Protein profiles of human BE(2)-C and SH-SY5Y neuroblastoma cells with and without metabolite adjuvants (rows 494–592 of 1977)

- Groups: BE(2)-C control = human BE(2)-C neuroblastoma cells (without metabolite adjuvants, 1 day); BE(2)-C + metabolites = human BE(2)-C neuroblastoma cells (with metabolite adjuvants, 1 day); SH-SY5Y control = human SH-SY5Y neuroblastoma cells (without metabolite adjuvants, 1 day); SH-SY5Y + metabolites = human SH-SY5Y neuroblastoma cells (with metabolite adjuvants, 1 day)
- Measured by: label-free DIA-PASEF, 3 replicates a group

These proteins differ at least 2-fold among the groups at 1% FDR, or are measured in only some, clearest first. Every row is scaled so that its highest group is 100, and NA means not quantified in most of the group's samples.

{"Gene name": "MARCKSL1", "Description": "MARCKS-related protein", "BE(2)-C control": 29, "BE(2)-C + metabolites": 24, "SH-SY5Y control": 100, "SH-SY5Y + metabolites": 52}
{"Gene name": "RTL1", "Description": "Retrotransposon-like protein 1", "BE(2)-C control": 34, "BE(2)-C + metabolites": 33, "SH-SY5Y control": 100, "SH-SY5Y + metabolites": 44}
{"Gene name": "SLC5A6", "Description": "Sodium-dependent multivitamin transporter", "BE(2)-C control": 100, "BE(2)-C + metabolites": 89, "SH-SY5Y control": 35, "SH-SY5Y + metabolites": 43}
{"Gene name": "WDR17", "Description": "WD repeat-containing protein 17", "BE(2)-C control": 100, "BE(2)-C + metabolites": 95, "SH-SY5Y control": 40, "SH-SY5Y + metabolites": 29}
{"Gene name": "KGD4", "Description": "Alpha-ketoglutarate dehydrogenase component 4", "BE(2)-C control": 98, "BE(2)-C + metabolites": 100, "SH-SY5Y control": 46, "SH-SY5Y + metabolites": 36}
{"Gene name": "STMN1", "Description": "Stathmin", "BE(2)-C control": 28, "BE(2)-C + metabolites": 30, "SH-SY5Y control": 100, "SH-SY5Y + metabolites": 61}
{"Gene name": "ANXA11", "Description": "Annexin A11", "BE(2)-C control": 44, "BE(2)-C + metabolites": 37, "SH-SY5Y control": 100, "SH-SY5Y + metabolites": 84}
{"Gene name": "NFE2L1", "Description": "Endoplasmic reticulum membrane sensor NFE2L1", "BE(2)-C control": 93, "BE(2)-C + metabolites": 100, "SH-SY5Y control": 18, "SH-SY5Y + metabolites": 16}
{"Gene name": "SH3BP1", "Description": "SH3 domain-binding protein 1", "BE(2)-C control": 40, "BE(2)-C + metabolites": 34, "SH-SY5Y control": 100, "SH-SY5Y + metabolites": 86}
{"Gene name": "DPYSL5", "Description": "Dihydropyrimidinase-related protein 5", "BE(2)-C control": 41, "BE(2)-C + metabolites": 37, "SH-SY5Y control": 100, "SH-SY5Y + metabolites": 90}
{"Gene name": "COQ9", "Description": "Ubiquinone biosynthesis protein COQ9, mitochondrial", "BE(2)-C control": 100, "BE(2)-C + metabolites": 94, "SH-SY5Y control": 40, "SH-SY5Y + metabolites": 32}
{"Gene name": "ALDH6A1", "Description": "Methylmalonate-semialdehyde/malonate-semialdehyde dehydrogenase [acylating], mitochondrial", "BE(2)-C control": 36, "BE(2)-C + metabolites": 29, "SH-SY5Y control": 100, "SH-SY5Y + metabolites": 67}
{"Gene name": "DBI", "Description": "Acyl-CoA-binding protein", "BE(2)-C control": 17, "BE(2)-C + metabolites": 21, "SH-SY5Y control": 100, "SH-SY5Y + metabolites": 20}
{"Gene name": "LYN", "Description": "Tyrosine-protein kinase Lyn", "BE(2)-C control": 92, "BE(2)-C + metabolites": 100, "SH-SY5Y control": 48, "SH-SY5Y + metabolites": 37}
{"Gene name": "INSM2", "Description": "Insulinoma-associated protein 2", "BE(2)-C control": 100, "BE(2)-C + metabolites": 68, "SH-SY5Y control": 20, "SH-SY5Y + metabolites": "NA"}
{"Gene name": "QSOX2", "Description": "Sulfhydryl oxidase 2", "BE(2)-C control": 90, "BE(2)-C + metabolites": 100, "SH-SY5Y control": 36, "SH-SY5Y + metabolites": 47}
{"Gene name": "ALDH4A1", "Description": "Delta-1-pyrroline-5-carboxylate dehydrogenase, mitochondrial", "BE(2)-C control": 100, "BE(2)-C + metabolites": 91, "SH-SY5Y control": 41, "SH-SY5Y + metabolites": 37}
{"Gene name": "CCDC134", "Description": "Coiled-coil domain-containing protein 134", "BE(2)-C control": 100, "BE(2)-C + metabolites": 92, "SH-SY5Y control": 35, "SH-SY5Y + metabolites": 25}
{"Gene name": "STAMBP", "Description": "STAM-binding protein", "BE(2)-C control": 33, "BE(2)-C + metabolites": 37, "SH-SY5Y control": 100, "SH-SY5Y + metabolites": 90}
{"Gene name": "SESTD1", "Description": "SEC14 domain and spectrin repeat-containing protein 1", "BE(2)-C control": 30, "BE(2)-C + metabolites": 19, "SH-SY5Y control": 97, "SH-SY5Y + metabolites": 100}
{"Gene name": "YARS2", "Description": "Tyrosine--tRNA ligase, mitochondrial", "BE(2)-C control": 100, "BE(2)-C + metabolites": 99, "SH-SY5Y control": 41, "SH-SY5Y + metabolites": 35}
{"Gene name": "ACAD10", "Description": "Acyl-CoA dehydrogenase family member 10", "BE(2)-C control": 100, "BE(2)-C + metabolites": 98, "SH-SY5Y control": 42, "SH-SY5Y + metabolites": 35}
{"Gene name": "SLC6A15", "Description": "Sodium-dependent neutral amino acid transporter B(0)AT2", "BE(2)-C control": 99, "BE(2)-C + metabolites": 100, "SH-SY5Y control": 23, "SH-SY5Y + metabolites": 13}
{"Gene name": "PNP", "Description": "Purine nucleoside phosphorylase", "BE(2)-C control": 100, "BE(2)-C + metabolites": 98, "SH-SY5Y control": 37, "SH-SY5Y + metabolites": 37}
{"Gene name": "COQ6", "Description": "Ubiquinone biosynthesis monooxygenase COQ6, mitochondrial", "BE(2)-C control": 100, "BE(2)-C + metabolites": 89, "SH-SY5Y control": 40, "SH-SY5Y + metabolites": 34}
{"Gene name": "FAM162A", "Description": "Protein FAM162A", "BE(2)-C control": 100, "BE(2)-C + metabolites": 94, "SH-SY5Y control": 40, "SH-SY5Y + metabolites": 40}
{"Gene name": "ATP1A3", "Description": "Sodium/potassium-transporting ATPase subunit alpha-3", "BE(2)-C control": 98, "BE(2)-C + metabolites": 100, "SH-SY5Y control": 35, "SH-SY5Y + metabolites": 38}
{"Gene name": "LPCAT2", "Description": "Lysophosphatidylcholine acyltransferase 2", "BE(2)-C control": 100, "BE(2)-C + metabolites": 94, "SH-SY5Y control": 35, "SH-SY5Y + metabolites": 37}
{"Gene name": "BCL2L11", "Description": "Bcl-2-like protein 11", "BE(2)-C control": 19, "BE(2)-C + metabolites": 29, "SH-SY5Y control": 100, "SH-SY5Y + metabolites": 58}
{"Gene name": "PSME1", "Description": "Proteasome activator complex subunit 1", "BE(2)-C control": 32, "BE(2)-C + metabolites": 38, "SH-SY5Y control": 100, "SH-SY5Y + metabolites": 90}
{"Gene name": "CPNE2", "Description": "Copine-2", "BE(2)-C control": 40, "BE(2)-C + metabolites": 34, "SH-SY5Y control": 100, "SH-SY5Y + metabolites": 86}
{"Gene name": "SLC35F6", "Description": "Solute carrier family 35 member F6", "BE(2)-C control": 99, "BE(2)-C + metabolites": 100, "SH-SY5Y control": 31, "SH-SY5Y + metabolites": 48}
{"Gene name": "DENND2B", "Description": "DENN domain-containing protein 2B", "BE(2)-C control": 27, "BE(2)-C + metabolites": 26, "SH-SY5Y control": 100, "SH-SY5Y + metabolites": 92}
{"Gene name": "PBX1", "Description": "Pre-B-cell leukemia transcription factor 1", "BE(2)-C control": 23, "BE(2)-C + metabolites": 27, "SH-SY5Y control": 96, "SH-SY5Y + metabolites": 100}
{"Gene name": "TMEM106B", "Description": "Transmembrane protein 106B", "BE(2)-C control": 89, "BE(2)-C + metabolites": 100, "SH-SY5Y control": 35, "SH-SY5Y + metabolites": 54}
{"Gene name": "NDUFAF4", "Description": "NADH dehydrogenase [ubiquinone] 1 alpha subcomplex assembly factor 4", "BE(2)-C control": 100, "BE(2)-C + metabolites": 93, "SH-SY5Y control": 48, "SH-SY5Y + metabolites": 35}
{"Gene name": "COQ5", "Description": "2-methoxy-6-polyprenyl-1,4-benzoquinol methylase, mitochondrial", "BE(2)-C control": 100, "BE(2)-C + metabolites": 89, "SH-SY5Y control": 36, "SH-SY5Y + metabolites": 35}
{"Gene name": "RPS6KA5", "Description": "Ribosomal protein S6 kinase alpha-5", "BE(2)-C control": 21, "BE(2)-C + metabolites": 24, "SH-SY5Y control": 75, "SH-SY5Y + metabolites": 100}
{"Gene name": "CPLX1", "Description": "Complexin-1", "BE(2)-C control": 100, "BE(2)-C + metabolites": 96, "SH-SY5Y control": 30, "SH-SY5Y + metabolites": 18}
{"Gene name": "MYO18A", "Description": "Unconventional myosin-XVIIIa", "BE(2)-C control": 36, "BE(2)-C + metabolites": 37, "SH-SY5Y control": 97, "SH-SY5Y + metabolites": 100}
{"Gene name": "NCK2", "Description": "Cytoplasmic protein NCK2", "BE(2)-C control": 31, "BE(2)-C + metabolites": 36, "SH-SY5Y control": 90, "SH-SY5Y + metabolites": 100}
{"Gene name": "PLAT", "Description": "Tissue-type plasminogen activator", "BE(2)-C control": 100, "BE(2)-C + metabolites": 75, "SH-SY5Y control": 21, "SH-SY5Y + metabolites": 35}
{"Gene name": "SETMAR", "Description": "Histone-lysine N-methyltransferase SETMAR", "BE(2)-C control": 36, "BE(2)-C + metabolites": 39, "SH-SY5Y control": 97, "SH-SY5Y + metabolites": 100}
{"Gene name": "CYBC1", "Description": "Cytochrome b-245 chaperone 1", "BE(2)-C control": 29, "BE(2)-C + metabolites": 33, "SH-SY5Y control": 80, "SH-SY5Y + metabolites": 100}
{"Gene name": "TAGLN", "Description": "Transgelin", "BE(2)-C control": "NA", "BE(2)-C + metabolites": "NA", "SH-SY5Y control": 41, "SH-SY5Y + metabolites": 100}
{"Gene name": "ADGRL2", "Description": "Adhesion G protein-coupled receptor L2", "BE(2)-C control": 35, "BE(2)-C + metabolites": 36, "SH-SY5Y control": 98, "SH-SY5Y + metabolites": 100}
{"Gene name": "FBXL15", "Description": "F-box/LRR-repeat protein 15", "BE(2)-C control": 95, "BE(2)-C + metabolites": 100, "SH-SY5Y control": 29, "SH-SY5Y + metabolites": 31}
{"Gene name": "HMG20B", "Description": "SWI/SNF-related matrix-associated actin-dependent regulator of chromatin subfamily E member 1-related", "BE(2)-C control": 32, "BE(2)-C + metabolites": 38, "SH-SY5Y control": 86, "SH-SY5Y + metabolites": 100}
{"Gene name": "DDR2", "Description": "Discoidin domain-containing receptor 2", "BE(2)-C control": 98, "BE(2)-C + metabolites": 100, "SH-SY5Y control": 34, "SH-SY5Y + metabolites": 32}
{"Gene name": "MYL9", "Description": "Myosin regulatory light polypeptide 9", "BE(2)-C control": 36, "BE(2)-C + metabolites": 33, "SH-SY5Y control": 54, "SH-SY5Y + metabolites": 100}
{"Gene name": "ABCB1", "Description": "ATP-dependent translocase ABCB1", "BE(2)-C control": 99, "BE(2)-C + metabolites": 100, "SH-SY5Y control": 37, "SH-SY5Y + metabolites": 43}
{"Gene name": "HMGCL", "Description": "Hydroxymethylglutaryl-CoA lyase, mitochondrial", "BE(2)-C control": 42, "BE(2)-C + metabolites": 33, "SH-SY5Y control": 100, "SH-SY5Y + metabolites": 70}
{"Gene name": "ERO1A", "Description": "ERO1-like protein alpha", "BE(2)-C control": 100, "BE(2)-C + metabolites": 96, "SH-SY5Y control": 43, "SH-SY5Y + metabolites": 39}
{"Gene name": "NECTIN2", "Description": "Nectin-2", "BE(2)-C control": 100, "BE(2)-C + metabolites": 87, "SH-SY5Y control": 33, "SH-SY5Y + metabolites": 40}
{"Gene name": "PGAP4", "Description": "GPI-N-acetylgalactosamine transferase PGAP4", "BE(2)-C control": 90, "BE(2)-C + metabolites": 100, "SH-SY5Y control": 38, "SH-SY5Y + metabolites": 33}
{"Gene name": "ATL3", "Description": "Atlastin-3", "BE(2)-C control": 35, "BE(2)-C + metabolites": 37, "SH-SY5Y control": 86, "SH-SY5Y + metabolites": 100}
{"Gene name": "TGFB1I1", "Description": "Transforming growth factor beta-1-induced transcript 1 protein", "BE(2)-C control": 25, "BE(2)-C + metabolites": 24, "SH-SY5Y control": 51, "SH-SY5Y + metabolites": 100}
{"Gene name": "RPUSD4", "Description": "Pseudouridylate synthase RPUSD4, mitochondrial", "BE(2)-C control": 100, "BE(2)-C + metabolites": 87, "SH-SY5Y control": 34, "SH-SY5Y + metabolites": 25}
{"Gene name": "TTC9C", "Description": "Tetratricopeptide repeat protein 9C", "BE(2)-C control": 31, "BE(2)-C + metabolites": 30, "SH-SY5Y control": 84, "SH-SY5Y + metabolites": 100}
{"Gene name": "TMEM41A", "Description": "Transmembrane protein 41A", "BE(2)-C control": 100, "BE(2)-C + metabolites": 89, "SH-SY5Y control": 33, "SH-SY5Y + metabolites": 39}
{"Gene name": "PC", "Description": "Pyruvate carboxylase, mitochondrial", "BE(2)-C control": 100, "BE(2)-C + metabolites": 95, "SH-SY5Y control": 49, "SH-SY5Y + metabolites": 39}
{"Gene name": "MYL6B", "Description": "Myosin light chain 6B", "BE(2)-C control": 38, "BE(2)-C + metabolites": 33, "SH-SY5Y control": 99, "SH-SY5Y + metabolites": 100}
{"Gene name": "LYRM7", "Description": "Complex III assembly factor LYRM7", "BE(2)-C control": 100, "BE(2)-C + metabolites": 99, "SH-SY5Y control": 41, "SH-SY5Y + metabolites": 35}
{"Gene name": "SLC25A4", "Description": "ADP/ATP translocase 1", "BE(2)-C control": 100, "BE(2)-C + metabolites": 92, "SH-SY5Y control": 51, "SH-SY5Y + metabolites": 39}
{"Gene name": "LBR", "Description": "Delta(14)-sterol reductase LBR", "BE(2)-C control": 100, "BE(2)-C + metabolites": 87, "SH-SY5Y control": 36, "SH-SY5Y + metabolites": 33}
{"Gene name": "DPYSL3", "Description": "Dihydropyrimidinase-related protein 3", "BE(2)-C control": 100, "BE(2)-C + metabolites": 92, "SH-SY5Y control": 50, "SH-SY5Y + metabolites": 37}
{"Gene name": "ECHDC1", "Description": "Ethylmalonyl-CoA decarboxylase", "BE(2)-C control": 100, "BE(2)-C + metabolites": 96, "SH-SY5Y control": 45, "SH-SY5Y + metabolites": 38}
{"Gene name": "IDH3B", "Description": "Isocitrate dehydrogenase [NAD] subunit beta, mitochondrial", "BE(2)-C control": 100, "BE(2)-C + metabolites": 93, "SH-SY5Y control": 45, "SH-SY5Y + metabolites": 38}
{"Gene name": "RCN1", "Description": "Reticulocalbin-1", "BE(2)-C control": 41, "BE(2)-C + metabolites": 41, "SH-SY5Y control": 99, "SH-SY5Y + metabolites": 100}
{"Gene name": "NUB1", "Description": "NEDD8 ultimate buster 1", "BE(2)-C control": 38, "BE(2)-C + metabolites": 38, "SH-SY5Y control": 88, "SH-SY5Y + metabolites": 100}
{"Gene name": "ATP2C1", "Description": "Calcium-transporting ATPase type 2C member 1", "BE(2)-C control": 87, "BE(2)-C + metabolites": 100, "SH-SY5Y control": 38, "SH-SY5Y + metabolites": 37}
{"Gene name": "MTRR", "Description": "Methionine synthase reductase", "BE(2)-C control": 86, "BE(2)-C + metabolites": 100, "SH-SY5Y control": 28, "SH-SY5Y + metabolites": 31}
{"Gene name": "ST3GAL6", "Description": "Type 2 lactosamine alpha-2,3-sialyltransferase", "BE(2)-C control": 100, "BE(2)-C + metabolites": 96, "SH-SY5Y control": 29, "SH-SY5Y + metabolites": 33}
{"Gene name": "THY1", "Description": "Thy-1 membrane glycoprotein", "BE(2)-C control": 99, "BE(2)-C + metabolites": 100, "SH-SY5Y control": 28, "SH-SY5Y + metabolites": 29}
{"Gene name": "HM13", "Description": "Signal peptide peptidase", "BE(2)-C control": 93, "BE(2)-C + metabolites": 100, "SH-SY5Y control": 35, "SH-SY5Y + metabolites": 53}
{"Gene name": "SRFBP1", "Description": "Serum response factor-binding protein 1", "BE(2)-C control": 100, "BE(2)-C + metabolites": 86, "SH-SY5Y control": 39, "SH-SY5Y + metabolites": 35}
{"Gene name": "GALK2", "Description": "N-acetylgalactosamine kinase", "BE(2)-C control": 91, "BE(2)-C + metabolites": 100, "SH-SY5Y control": 36, "SH-SY5Y + metabolites": 35}
{"Gene name": "SLC25A3", "Description": "Solute carrier family 25 member 3", "BE(2)-C control": 100, "BE(2)-C + metabolites": 87, "SH-SY5Y control": 50, "SH-SY5Y + metabolites": 38}
{"Gene name": "TPM4", "Description": "Tropomyosin alpha-4 chain", "BE(2)-C control": 40, "BE(2)-C + metabolites": 33, "SH-SY5Y control": 84, "SH-SY5Y + metabolites": 100}
{"Gene name": "CYRIB", "Description": "CYFIP-related Rac1 interactor B", "BE(2)-C control": 90, "BE(2)-C + metabolites": 100, "SH-SY5Y control": 39, "SH-SY5Y + metabolites": 47}
{"Gene name": "WDR48", "Description": "WD repeat-containing protein 48", "BE(2)-C control": 39, "BE(2)-C + metabolites": 40, "SH-SY5Y control": 100, "SH-SY5Y + metabolites": 93}
{"Gene name": "SMARCA1", "Description": "SWI/SNF-related matrix-associated actin-dependent regulator of chromatin subfamily A member 1", "BE(2)-C control": 40, "BE(2)-C + metabolites": 41, "SH-SY5Y control": 100, "SH-SY5Y + metabolites": 90}
{"Gene name": "SERPINH1", "Description": "Serpin H1", "BE(2)-C control": 41, "BE(2)-C + metabolites": 34, "SH-SY5Y control": 83, "SH-SY5Y + metabolites": 100}
{"Gene name": "THBS4", "Description": "Thrombospondin-4", "BE(2)-C control": 35, "BE(2)-C + metabolites": 37, "SH-SY5Y control": 20, "SH-SY5Y + metabolites": 100}
{"Gene name": "PM20D2", "Description": "Xaa-Arg dipeptidase", "BE(2)-C control": 88, "BE(2)-C + metabolites": 100, "SH-SY5Y control": 41, "SH-SY5Y + metabolites": 37}
{"Gene name": "LAMP1", "Description": "Lysosome-associated membrane glycoprotein 1", "BE(2)-C control": 90, "BE(2)-C + metabolites": 100, "SH-SY5Y control": 36, "SH-SY5Y + metabolites": 61}
{"Gene name": "CACNA2D1", "Description": "Voltage-dependent calcium channel subunit alpha-2/delta-1", "BE(2)-C control": 100, "BE(2)-C + metabolites": 99, "SH-SY5Y control": 40, "SH-SY5Y + metabolites": 37}
{"Gene name": "SYN2", "Description": "Synapsin-2", "BE(2)-C control": 85, "BE(2)-C + metabolites": 100, "SH-SY5Y control": 32, "SH-SY5Y + metabolites": 37}
{"Gene name": "CAMK2D", "Description": "Calcium/calmodulin-dependent protein kinase type II subunit delta", "BE(2)-C control": 41, "BE(2)-C + metabolites": 41, "SH-SY5Y control": 97, "SH-SY5Y + metabolites": 100}
{"Gene name": "VMA22", "Description": "Vacuolar ATPase assembly protein VMA22", "BE(2)-C control": 36, "BE(2)-C + metabolites": 26, "SH-SY5Y control": 100, "SH-SY5Y + metabolites": 93}
{"Gene name": "PCDH1", "Description": "Protocadherin-1", "BE(2)-C control": 99, "BE(2)-C + metabolites": 100, "SH-SY5Y control": 31, "SH-SY5Y + metabolites": 35}
{"Gene name": "RAPGEF5", "Description": "Rap guanine nucleotide exchange factor 5", "BE(2)-C control": 100, "BE(2)-C + metabolites": 95, "SH-SY5Y control": "NA", "SH-SY5Y + metabolites": 20}
{"Gene name": "DDX10", "Description": "Probable ATP-dependent RNA helicase DDX10", "BE(2)-C control": 100, "BE(2)-C + metabolites": 95, "SH-SY5Y control": 40, "SH-SY5Y + metabolites": 38}
{"Gene name": "COL6A2", "Description": "Collagen alpha-2(VI) chain", "BE(2)-C control": 11, "BE(2)-C + metabolites": 13, "SH-SY5Y control": 50, "SH-SY5Y + metabolites": 100}
{"Gene name": "WARS1", "Description": "Tryptophan--tRNA ligase, cytoplasmic", "BE(2)-C control": 100, "BE(2)-C + metabolites": 100, "SH-SY5Y control": 40, "SH-SY5Y + metabolites": 46}
{"Gene name": "GTPBP8", "Description": "GTP-binding protein 8", "BE(2)-C control": 100, "BE(2)-C + metabolites": 86, "SH-SY5Y control": 50, "SH-SY5Y + metabolites": 35}
{"Gene name": "SAR1B", "Description": "Small COPII coat GTPase SAR1B", "BE(2)-C control": 100, "BE(2)-C + metabolites": 95, "SH-SY5Y control": 36, "SH-SY5Y + metabolites": 36}
{"Gene name": "OGDH", "Description": "2-oxoglutarate dehydrogenase complex component E1", "BE(2)-C control": 100, "BE(2)-C + metabolites": 93, "SH-SY5Y control": 47, "SH-SY5Y + metabolites": 38}
{"Gene name": "IVD", "Description": "Isovaleryl-CoA dehydrogenase, mitochondrial", "BE(2)-C control": 100, "BE(2)-C + metabolites": 84, "SH-SY5Y control": 40, "SH-SY5Y + metabolites": 36}